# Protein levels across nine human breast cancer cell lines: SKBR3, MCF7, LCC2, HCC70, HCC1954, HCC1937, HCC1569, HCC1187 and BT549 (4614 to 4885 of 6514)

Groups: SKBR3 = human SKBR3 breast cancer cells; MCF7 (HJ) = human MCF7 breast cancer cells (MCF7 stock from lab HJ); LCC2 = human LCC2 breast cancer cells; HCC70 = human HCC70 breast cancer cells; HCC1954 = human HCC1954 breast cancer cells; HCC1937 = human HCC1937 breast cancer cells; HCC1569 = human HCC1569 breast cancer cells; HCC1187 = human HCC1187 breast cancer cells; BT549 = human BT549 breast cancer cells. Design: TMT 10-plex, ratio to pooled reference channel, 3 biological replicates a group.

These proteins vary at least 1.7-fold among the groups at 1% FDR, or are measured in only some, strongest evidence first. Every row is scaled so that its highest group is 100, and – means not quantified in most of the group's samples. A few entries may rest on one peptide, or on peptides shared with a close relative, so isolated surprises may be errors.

gene name	protein name	SKBR3	MCF7 (HJ)	LCC2	HCC70	HCC1954	HCC1937	HCC1569	HCC1187	BT549
PFDN5	Prefoldin subunit 5	80	93	100	58	79	66	81	55	71
USP30	Ubiquitin carboxyl-terminal hydrolase 30	65	91	100	55	59	53	73	56	43
AP4B1	AP-4 complex subunit beta-1	81	100	92	77	75	63	61	54	68
ZNF131	Zinc finger protein 131	81	74	84	51	100	84	81	87	77
SNX30	Sorting nexin-30	71	100	55	88	97	81	64	66	79
THAP4	Peroxynitrite isomerase THAP4	83	83	86	56	57	45	100	69	67
KIF3A	Kinesin-like protein KIF3A	54	82	80	74	87	76	99	68	100
PLCB3	1-phosphatidylinositol 4,5-bisphosphate phosphodiesterase beta-3	100	67	57	74	80	78	62	75	54
TCTN3	Tectonic-3	48	86	84	44	44	66	100	77	73
IFT56	Intraflagellar transport protein 56	85	88	87	94	86	80	100	43	80
TUSC1	Tumor suppressor candidate gene 1 protein	56	53	55	65	32	50	71	48	100
PMAIP1	Phorbol-12-myristate-13-acetate-induced protein 1	34	52	39	67	62	78	69	51	100
DNAJC8	DnaJ homolog subfamily C member 8	55	76	62	86	65	71	100	62	92
RTN3	Reticulon-3	52	56	62	99	62	82	42	100	73
VPS25	Vacuolar protein-sorting-associated protein 25	85	100	82	78	61	50	62	74	73
SUFU	Suppressor of fused homolog	50	54	61	62	50	49	75	100	74
PTPMT1	Phosphatidylglycerophosphatase and protein-tyrosine phosphatase 1	60	100	81	61	72	89	63	51	43
ANKRD13A	Ankyrin repeat domain-containing protein 13A	78	53	55	85	69	100	55	82	56
PRKACA	cAMP-dependent protein kinase catalytic subunit alpha	53	88	70	76	59	75	66	100	65
RIF1	Telomere-associated protein RIF1	58	69	82	59	89	85	100	62	56
GLRX2	Glutaredoxin-2, mitochondrial	100	51	71	47	59	71	52	63	92
ABCF3	ATP-binding cassette sub-family F member 3	100	60	76	77	89	95	62	64	56
AGPAT5	1-acyl-sn-glycerol-3-phosphate acyltransferase epsilon	74	61	60	42	62	63	61	69	100
CANX	Calnexin	91	63	74	57	63	88	80	56	100
WDR1	WD repeat-containing protein 1	61	71	68	75	100	68	54	71	94
PDPR	Pyruvate dehydrogenase phosphatase regulatory subunit, mitochondrial	50	80	68	100	83	97	88	83	75
MTDH	Protein LYRIC	64	63	64	64	93	74	100	55	79
PHC1	Polyhomeotic-like protein 1	100	59	81	61	45	55	98	98	49
RUSC1	AP-4 complex accessory subunit RUSC1	71	68	100	63	79	56	44	43	65
ZC3H3	Zinc finger CCCH domain-containing protein 3	52	55	45	52	40	100	51	57	65
PPAT	Amidophosphoribosyltransferase	77	88	100	55	72	61	90	72	69
RPIA	Ribose-5-phosphate isomerase	55	93	100	80	62	73	74	56	54
MGARP	Protein MGARP	25	30	28	29	20	100	34	30	62
UBE2N	Ubiquitin-conjugating enzyme E2 N	86	95	100	57	61	56	74	65	74
PEX11B	Peroxisomal membrane protein 11B	97	100	92	90	72	48	68	79	65
TTC3	E3 ubiquitin-protein ligase TTC3	80	77	52	78	62	59	94	100	61
ZNF827	Zinc finger protein 827	87	44	84	88	71	98	76	100	89
GNS	N-acetylglucosamine-6-sulfatase	80	100	90	67	55	56	86	62	56
ANKRD9	Ankyrin repeat domain-containing protein 9	100	81	92	46	60	73	40	69	47
ANXA11	Annexin A11	100	60	55	83	61	71	67	81	86
DONSON	Protein downstream neighbor of Son	50	41	51	85	100	79	51	62	59
RALA	Ras-related protein Ral-A	100	78	56	98	73	69	60	83	70
PADI3	Protein-arginine deiminase type-3	40	36	74	44	67	100	45	44	45
SALL2	Sal-like protein 2	31	70	71	23	27	63	32	100	70
VPS13A	Intermembrane lipid transfer protein VPS13A	88	100	89	73	69	80	55	98	83
PRKAB2	5'-AMP-activated protein kinase subunit beta-2	88	98	75	78	44	49	51	100	56
APOO	MICOS complex subunit MIC26	100	66	67	82	85	57	88	45	88
C1orf21	Uncharacterized protein C1orf21	44	76	53	100	83	61	65	82	46
CD2BP2	CD2 antigen cytoplasmic tail-binding protein 2	77	100	81	51	78	81	74	61	74
SEMA3D	Semaphorin-3D	32	44	31	36	40	43	34	34	100
NADK	NAD kinase	88	60	50	100	61	63	47	97	83
EIF5	Eukaryotic translation initiation factor 5	83	78	94	60	74	100	56	75	62
ATG2B	Autophagy-related protein 2 homolog B	71	86	100	57	71	63	53	86	75
PDZD2	PDZ domain-containing protein 2	100	34	44	59	38	64	46	36	34
ZBTB7A	Zinc finger and BTB domain-containing protein 7A	89	100	78	58	53	64	65	47	57
NDUFB3	NADH dehydrogenase [ubiquinone] 1 beta subcomplex subunit 3	100	70	73	50	53	42	61	52	57
MRPL23	Large ribosomal subunit protein uL23m	100	65	78	54	67	57	71	65	65
ZSCAN20	Zinc finger and SCAN domain-containing protein 20	47	52	42	57	52	43	100	53	67
TFG	Protein TFG	55	62	55	100	65	76	75	58	70
TMEM123	Porimin	55	46	33	67	100	64	67	53	78
VDAC1	Non-selective voltage-gated ion channel VDAC1	75	70	62	67	73	79	100	54	85
PUS7	Pseudouridylate synthase 7 homolog	100	71	79	68	71	55	96	80	59
DYNLT3	Dynein light chain Tctex-type 3	45	100	46	48	70	54	93	41	41
ARHGAP31	Rho GTPase-activating protein 31	38	32	39	43	40	100	84	94	59
BTBD3	BTB/POZ domain-containing protein 3	66	47	56	37	43	48	100	47	57
CLIC1	Chloride intracellular channel protein 1	57	100	81	85	75	70	67	56	94
SGCB	Beta-sarcoglycan	42	45	38	34	40	38	74	71	100
TFCP2L1	Transcription factor CP2-like protein 1	30	25	26	78	30	100	33	100	28
GRPEL1	GrpE protein homolog 1, mitochondrial	68	76	98	57	92	88	79	59	100
DDX5	Probable ATP-dependent RNA helicase DDX5	80	82	90	55	100	75	65	80	60
MANSC1	MANSC domain-containing protein 1	63	52	58	100	44	51	30	32	29
LGR4	Leucine-rich repeat-containing G-protein coupled receptor 4	60	39	43	39	44	41	36	97	100
CAT	Catalase	93	63	56	90	77	65	100	80	59
CHTF18	Chromosome transmission fidelity protein 18 homolog	66	76	88	100	98	74	74	58	53
MIEF1	Mitochondrial dynamics protein MIEF1	75	47	52	73	67	81	100	71	83
BUB1B	Mitotic checkpoint serine/threonine-protein kinase BUB1 beta	67	51	70	70	100	77	63	84	79
CCDC59	Thyroid transcription factor 1-associated protein 26	72	89	100	52	65	66	61	59	64
MRRF	Ribosome-recycling factor, mitochondrial	97	79	71	69	93	100	54	57	84
RNF135	E3 ubiquitin-protein ligase RNF135	43	91	85	85	100	86	49	57	55
ZFP36L1	mRNA decay activator protein ZFP36L1	43	43	42	72	58	55	61	75	100
EGLN1	Egl nine homolog 1	73	50	67	60	67	63	67	75	100
PHLDA2	Pleckstrin homology-like domain family A member 2	100	47	49	84	100	62	40	38	41
SCARA3	Scavenger receptor class A member 3	54	50	38	42	35	53	41	83	100
ATP6V0A2	V-type proton ATPase 116 kDa subunit a 2	64	94	87	77	70	75	56	96	100
DMXL2	DmX-like protein 2	72	100	73	74	57	61	55	67	57
TSFM	Elongation factor Ts, mitochondrial	83	94	100	72	58	60	68	55	82
DDX18	ATP-dependent RNA helicase DDX18	64	67	69	56	92	77	100	62	59
CHTOP	Chromatin target of PRMT1 protein	53	71	60	70	71	71	63	100	70
PIGB	GPI alpha-1,2-mannosyltransferase 3	69	87	100	52	65	57	82	43	74
USP46	Ubiquitin carboxyl-terminal hydrolase 46	75	64	64	58	100	56	58	91	51
PPIL2	RING-type E3 ubiquitin-protein ligase PPIL2	89	71	85	77	100	56	57	74	58
DHRS7B	Dehydrogenase/reductase SDR family member 7B	85	100	63	57	72	70	55	76	56
SRBD1	S1 RNA-binding domain-containing protein 1	81	100	92	63	84	58	69	57	60
RNF168	E3 ubiquitin-protein ligase RNF168	54	59	60	80	57	100	48	48	45
VRK3	Serine/threonine-protein kinase VRK3	59	84	100	100	61	63	84	82	51
ABHD17B	Alpha/beta hydrolase domain-containing protein 17B	56	48	46	49	56	57	54	63	100
ASPSCR1	Tether containing UBX domain for GLUT4	95	93	100	73	71	67	55	68	54
VPS50	Syndetin	100	68	74	64	71	54	63	85	64
METTL5	rRNA N(6)-adenosine-methyltransferase METTL5	76	68	99	59	93	100	70	61	53
PHF20L1	PHD finger protein 20-like protein 1	55	69	65	61	94	74	100	90	63
TECPR1	Tectonin beta-propeller repeat-containing protein 1	100	48	40	65	37	43	58	49	46
BAG1	BAG family molecular chaperone regulator 1	100	54	70	62	55	67	49	70	69
ZNF106	Zinc finger protein 106	84	53	78	71	75	80	62	100	67
OTULIN	Ubiquitin thioesterase otulin	51	79	59	100	98	100	60	87	76
ACAP3	Arf-GAP with coiled-coil, ANK repeat and PH domain-containing protein 3	58	64	43	100	51	50	51	86	62
PSMB7	Proteasome subunit beta type-7	99	100	83	55	81	83	66	68	83
DNAJB12	DnaJ homolog subfamily B member 12	69	58	68	52	66	60	89	80	100
ZNF24	Zinc finger protein 24	79	79	68	55	60	44	100	84	70
TBC1D2B	TBC1 domain family member 2B	98	88	89	83	66	88	100	62	57
SDF2L1	Stromal cell-derived factor 2-like protein 1	68	57	72	87	89	55	100	55	91
FAM193A	Protein FAM193A	54	60	64	48	71	42	55	100	66
RCC1	Regulator of chromosome condensation	73	69	58	100	85	58	88	56	72
CLPX	ATP-dependent clpX-like chaperone, mitochondrial	100	67	72	54	69	59	66	62	60
UTP14A	U3 small nucleolar RNA-associated protein 14 homolog A	95	71	100	55	89	91	82	79	89
MRTFB	Myocardin-related transcription factor B	60	93	100	94	72	71	62	72	54
RIPOR1	Rho family-interacting cell polarization regulator 1	60	55	71	69	69	100	73	52	91
WDR76	WD repeat-containing protein 76	73	51	66	94	88	100	59	58	71
SGO2	Shugoshin 2	54	59	84	63	75	75	68	72	100
HELLS	Lymphoid-specific helicase	51	76	100	62	75	68	64	73	59
PGRMC2	Membrane-associated progesterone receptor component 2	67	58	55	52	54	57	73	59	100
RASSF1	Ras association domain-containing protein 1	49	51	49	66	86	81	50	50	100
ZNG1B	Zinc-regulated GTPase metalloprotein activator 1B	41	67	100	76	58	70	77	55	49
NDUFS8	NADH dehydrogenase [ubiquinone] iron-sulfur protein 8, mitochondrial	100	65	87	52	72	63	65	68	72
ISCU	Iron-sulfur cluster assembly enzyme ISCU	57	83	98	71	64	67	100	49	69
CCNL1	Cyclin-L1	44	57	52	53	51	59	100	53	53
EVI5	Ecotropic viral integration site 5 protein homolog	82	56	59	52	83	100	56	56	83
PPP1R12B	Protein phosphatase 1 regulatory subunit 12B	94	100	64	55	60	69	73	95	71
INPP5J	Phosphatidylinositol 4,5-bisphosphate 5-phosphatase A	100	53	80	60	50	57	47	45	38
SMEK2	SMEK homolog 2, suppressor of mek1 (Dictyostelium)	58	67	75	54	81	67	100	84	53
KIF18A	Kinesin-like protein KIF18A	62	55	57	51	79	79	69	97	100
ATP6V1B2	V-type proton ATPase subunit B, brain isoform	85	79	68	55	61	68	60	81	100
AARSD1	Alanyl-tRNA editing protein Aarsd1	84	62	56	75	100	89	66	60	39
FOXK1	Forkhead box protein K1	69	66	53	72	65	68	78	100	69
PNPLA2	Patatin-like phospholipase domain-containing protein 2	71	52	54	53	67	57	70	100	48
RASSF3	Ras association domain-containing protein 3	31	74	59	67	78	62	49	57	100
HDAC5	Histone deacetylase 5	75	56	49	72	45	53	100	66	45
SSH2	Protein phosphatase Slingshot homolog 2	100	64	62	84	96	69	57	96	66
FXR2	RNA-binding protein FXR2	62	60	74	54	76	66	64	68	100
TP63	Tumor protein 63	39	33	25	29	100	66	31	26	33
ARF4	ADP-ribosylation factor 4	71	51	50	69	63	71	75	65	100
PSEN2	Presenilin-2	57	47	44	52	99	45	56	78	100
GMFB	Glia maturation factor beta	84	100	98	77	64	56	60	54	80
ATP5PF	ATP synthase peripheral stalk subunit F6, mitochondrial	100	79	88	58	69	49	81	62	72
BRK1	Protein BRICK1	59	90	100	77	68	77	56	62	66
GOLM2	Protein GOLM2	87	67	62	100	89	68	56	64	72
TRIM28	Transcription intermediary factor 1-beta	62	100	84	69	63	76	58	74	55
ERI3	ERI1 exoribonuclease 3	51	62	54	79	57	59	79	100	73
HEXB	Beta-hexosaminidase subunit beta	87	100	68	76	80	70	77	55	61
RNASEH2B	Ribonuclease H2 subunit B	51	78	62	56	54	59	100	69	53
MRPS18C	Small ribosomal subunit protein bS18m	100	59	68	52	53	55	55	55	41
ANXA7	Annexin A7	100	71	70	82	64	62	55	88	70
STRN3	Striatin-3	97	92	88	77	100	73	71	56	66
HOXC13	Homeobox protein Hox-C13	63	48	100	44	79	44	44	43	41
ARL8B	ADP-ribosylation factor-like protein 8B	96	67	85	57	57	61	66	61	100
FBXO3	F-box only protein 3	96	78	91	56	100	84	71	70	47
DTX3	Probable E3 ubiquitin-protein ligase DTX3	37	100	86	55	50	54	81	98	88
GPBP1L1	Vasculin-like protein 1	60	44	58	74	58	59	67	100	58
TRIM41	E3 ubiquitin-protein ligase TRIM41	65	65	68	45	100	57	59	54	47
FAM117B	Protein FAM117B	64	78	75	69	65	55	77	100	46
ERGIC3	Endoplasmic reticulum-Golgi intermediate compartment protein 3	74	75	90	82	58	81	100	55	91
CCNT1	Cyclin-T1	68	72	100	53	55	54	66	64	65
SUN1	SUN domain-containing protein 1	69	63	56	100	78	72	74	97	87
DCUN1D3	DCN1-like protein 3	54	51	64	48	61	62	54	57	100
TBC1D22B	TBC1 domain family member 22B	71	54	53	60	63	60	100	77	68
RUSF1	RUS family member 1	75	62	46	100	58	77	63	58	50
KRTCAP3	Keratinocyte-associated protein 3	35	79	68	95	41	66	100	41	44
RIOK3	Serine/threonine-protein kinase RIO3	86	68	62	89	72	100	52	81	62
LONP1	Lon protease homolog, mitochondrial	100	69	82	64	56	77	68	68	99
RBM6	RNA-binding protein 6	55	66	67	60	74	55	69	100	77
DDX20	Probable ATP-dependent RNA helicase DDX20	71	79	100	64	78	87	68	54	84
CC2D1B	Coiled-coil and C2 domain-containing protein 1B	98	64	57	98	69	58	73	100	96
TAPT1	Transmembrane anterior posterior transformation protein 1 homolog	73	63	67	51	100	78	81	81	50
INPP5F	Phosphatidylinositide phosphatase SAC2	63	79	94	100	76	65	75	53	60
FBXO6	F-box only protein 6	96	92	73	83	86	41	98	50	100
CDH5	Cadherin-5	28	22	21	27	100	33	28	29	36
RAB2B	Ras-related protein Rab-2B	48	71	70	100	64	61	59	73	80
AGA	N(4)-(beta-N-acetylglucosaminyl)-L-asparaginase	56	66	100	73	65	77	75	58	43
ARVCF	Splicing regulator ARVCF	50	78	67	96	62	77	59	100	64
SEC63	Translocation protein SEC63 homolog	57	56	56	57	68	78	60	73	100
RTTN	Rotatin	64	59	73	67	67	50	76	49	100
NLRP10	NACHT, LRR and PYD domains-containing protein 10	26	23	22	28	26	100	26	39	43
CNTLN	Centlein	41	45	45	60	77	70	70	83	100
LRRC47	Leucine-rich repeat-containing protein 47	97	81	64	84	73	70	56	100	96
ARHGEF7	Rho guanine nucleotide exchange factor 7	97	63	60	64	68	67	55	100	75
NUDT15	Nucleotide triphosphate diphosphatase NUDT15	100	85	58	61	61	71	50	72	67
CCDC61	Centrosomal protein CCDC61	61	51	34	100	34	35	39	70	79
NXPH4	Neurexophilin-4	86	46	53	94	40	66	82	100	46
NFATC3	Nuclear factor of activated T-cells, cytoplasmic 3	51	75	85	84	90	90	55	100	76
MIGA2	Mitoguardin 2	100	81	51	52	69	82	52	60	53
MTG2	Mitochondrial ribosome-associated GTPase 2	85	53	49	66	61	100	89	44	52
UXT	Protein UXT	60	42	51	53	61	43	100	55	41
RRP1	Ribosomal RNA processing protein 1 homolog A	70	77	73	52	79	81	72	80	100
ADCY6	Adenylate cyclase type 6	100	50	67	60	49	52	56	53	54
RILPL1	RILP-like protein 1	74	78	80	53	74	60	99	73	100
THEM6	Protein THEM6	100	91	67	97	57	92	58	56	73
ENOSF1	Mitochondrial enolase superfamily member 1	100	85	66	82	83	91	66	74	46
HDAC1	Histone deacetylase 1	76	89	73	100	57	60	89	71	58
ZBED6	Zinc finger BED domain-containing protein 6	87	100	68	69	39	37	39	42	37
PIKFYVE	1-phosphatidylinositol 3-phosphate 5-kinase	69	55	73	64	68	77	100	68	93
USP16	Ubiquitin carboxyl-terminal hydrolase 16	73	63	58	56	100	62	90	71	66
DUS2	tRNA-dihydrouridine(20) synthase [NAD(P)+]-like	56	81	88	78	98	100	53	56	69
CRIPT	Cysteine-rich PDZ-binding protein	49	100	80	82	56	50	97	71	48
CDKL5	Cyclin-dependent kinase-like 5	36	59	39	33	55	24	100	44	31
Mgu	Uroporphyrinogen-III synthase	67	73	68	78	59	87	100	62	46
ADI1	Acireductone dioxygenase	72	96	100	65	61	78	64	65	57
NIPAL2	NIPA-like protein 2	49	100	77	77	98	86	94	67	17
PPIP5K1	Inositol hexakisphosphate and diphosphoinositol-pentakisphosphate kinase 1	73	53	62	100	53	84	82	69	48
NOP53	Ribosome biogenesis protein NOP53	81	82	93	52	91	100	82	71	72
TBRG4	FAST kinase domain-containing protein 4	100	68	55	86	74	64	61	74	76
SS18L1	Calcium-responsive transactivator	71	100	56	52	46	44	100	41	50
THUMPD3	tRNA (guanine(6)-N(2))-methyltransferase THUMP3	57	86	100	50	68	82	64	50	83
SOWAHC	Ankyrin repeat domain-containing protein SOWAHC	60	56	65	75	93	100	84	63	63
PPP1R21	Protein phosphatase 1 regulatory subunit 21	56	97	90	95	75	70	100	78	64
TBC1D22A	TBC1 domain family member 22A	48	65	68	100	77	85	85	76	72
CENPQ	Centromere protein Q	62	84	100	83	83	87	84	50	69
C14orf80	chromosome 14 open reading frame 80	49	81	100	81	65	64	49	62	68
TTC12	Tetratricopeptide repeat protein 12	74	69	100	79	55	72	79	39	65
ACOT2	Acyl-coenzyme A thioesterase 2, mitochondrial	70	64	43	43	36	42	54	37	100
CDS1	Phosphatidate cytidylyltransferase 1	100	86	82	77	88	77	58	61	43
E2F3	Transcription factor E2F3	63	55	73	45	63	60	61	100	67
CEP78	Centrosomal protein of 78 kDa	56	65	78	52	61	62	45	100	56
TBC1D8	TBC1 domain family member 8	54	66	57	100	73	66	80	42	88
NKRF	NF-kappa-B-repressing factor	86	69	82	67	82	63	55	83	100
GRTP1	Growth hormone-regulated TBC protein 1	58	67	53	100	50	90	55	54	46
CCDC90B	Coiled-coil domain-containing protein 90B, mitochondrial	73	100	82	77	76	78	64	51	71
TOP2A	DNA topoisomerase 2-alpha	100	61	78	57	100	70	70	64	63
CYSTM1	Cysteine-rich and transmembrane domain-containing protein 1	39	53	48	61	46	70	50	53	100
UBAP1	Ubiquitin-associated protein 1	58	61	54	68	69	70	61	69	100
UBA1	Ubiquitin-like modifier-activating enzyme 1	87	79	85	58	100	63	71	56	66
TBK1	Serine/threonine-protein kinase TBK1	66	86	81	69	62	55	79	68	100
TRIP4	Activating signal cointegrator 1	79	86	81	100	97	96	78	55	81
RWDD2A	RWD domain-containing protein 2A	87	75	78	43	45	40	50	73	100
IQGAP1	Ras GTPase-activating-like protein IQGAP1	67	77	54	100	73	75	65	61	73
TEN1	CST complex subunit TEN1	88	76	100	71	55	62	51	41	49
PREB	Guanine nucleotide-exchange factor SEC12	77	65	64	67	65	61	100	50	52
RALGAPB	Ral GTPase-activating protein subunit beta	100	72	90	79	62	56	74	66	58
BLOC1S2	Biogenesis of lysosome-related organelles complex 1 subunit 2	56	94	100	71	75	66	51	84	65
UBE2W	Ubiquitin-conjugating enzyme E2 W	74	41	33	43	39	37	100	51	54
GRK5	G protein-coupled receptor kinase 5	57	43	46	46	54	46	100	60	58
EDEM3	ER degradation-enhancing alpha-mannosidase-like protein 3	61	56	66	73	68	56	81	65	100
ZSWIM8	Zinc finger SWIM domain-containing protein 8	84	73	74	60	57	51	62	86	100
PATZ1	POZ-, AT hook-, and zinc finger-containing protein 1	45	73	100	58	47	52	73	65	53
CS	Citrate synthase, mitochondrial	100	77	81	63	66	54	69	72	69
LPGAT1	Acyl-CoA:lysophosphatidylglycerol acyltransferase 1	87	56	46	100	95	80	88	95	49
SPNS1	Protein spinster homolog 1	69	51	49	64	37	76	55	60	100
DMTN	Dematin	43	100	51	68	66	62	54	89	53
SMAP1	Stromal membrane-associated protein 1	75	100	99	62	80	82	50	65	70
WWP1	NEDD4-like E3 ubiquitin-protein ligase WWP1	93	100	75	87	69	56	78	51	96
RRP1B	Ribosomal RNA processing protein 1 homolog B	69	77	69	52	86	78	85	95	100
PDCD5	Programmed cell death protein 5	85	68	67	56	83	62	67	100	86
EMC10	ER membrane protein complex subunit 10	57	93	41	76	97	90	46	75	100
XRN2	5'-3' exoribonuclease 2	70	85	74	64	55	64	100	85	77
AKR1C2	Aldo-keto reductase family 1 member C2	28	100	29	57	40	62	32	40	31
ARF6	ADP-ribosylation factor 6	92	96	100	96	80	69	56	53	79
RAB15	Ras-related protein Rab-15	100	77	72	79	56	51	53	61	54
SNX21	Sorting nexin-21	82	56	49	46	49	45	100	41	58
ALDH9A1	4-trimethylaminobutyraldehyde dehydrogenase	77	64	84	67	76	94	100	64	56
DCAF15	DDB1- and CUL4-associated factor 15	59	96	100	63	80	77	69	85	47
GATB	Glutamyl-tRNA(Gln) amidotransferase subunit B, mitochondrial	73	58	62	58	61	100	61	51	65
PPP4R1	Serine/threonine-protein phosphatase 4 regulatory subunit 1	75	56	66	63	93	92	59	100	84
MGME1	Mitochondrial genome maintenance exonuclease 1	81	97	81	67	56	79	100	70	90
GANAB	Neutral alpha-glucosidase AB	66	72	55	76	64	85	100	87	81
PIAS3	E3 SUMO-protein ligase PIAS3	82	100	79	81	70	46	63	81	49
SDHB	Succinate dehydrogenase [ubiquinone] iron-sulfur subunit, mitochondrial	100	57	55	69	58	67	61	58	61
SPIN1	Spindlin-1	61	67	57	59	72	73	51	100	81
GAS2L3	GAS2-like protein 3	52	63	86	80	97	77	63	56	100
RRAS	Ras-related protein R-Ras	58	69	50	94	59	63	62	52	100
TTK	Dual specificity protein kinase TTK	64	58	69	61	100	84	55	70	100
USP4	Ubiquitin carboxyl-terminal hydrolase 4	70	95	70	85	56	88	60	65	100
TAB3	TGF-beta-activated kinase 1 and MAP3K7-binding protein 3	78	63	52	53	100	63	90	50	66
KCTD2	BTB/POZ domain-containing protein KCTD2	54	38	100	41	63	54	54	52	71
LRRC8E	Volume-regulated anion channel subunit LRRC8E	64	53	61	60	78	100	56	58	52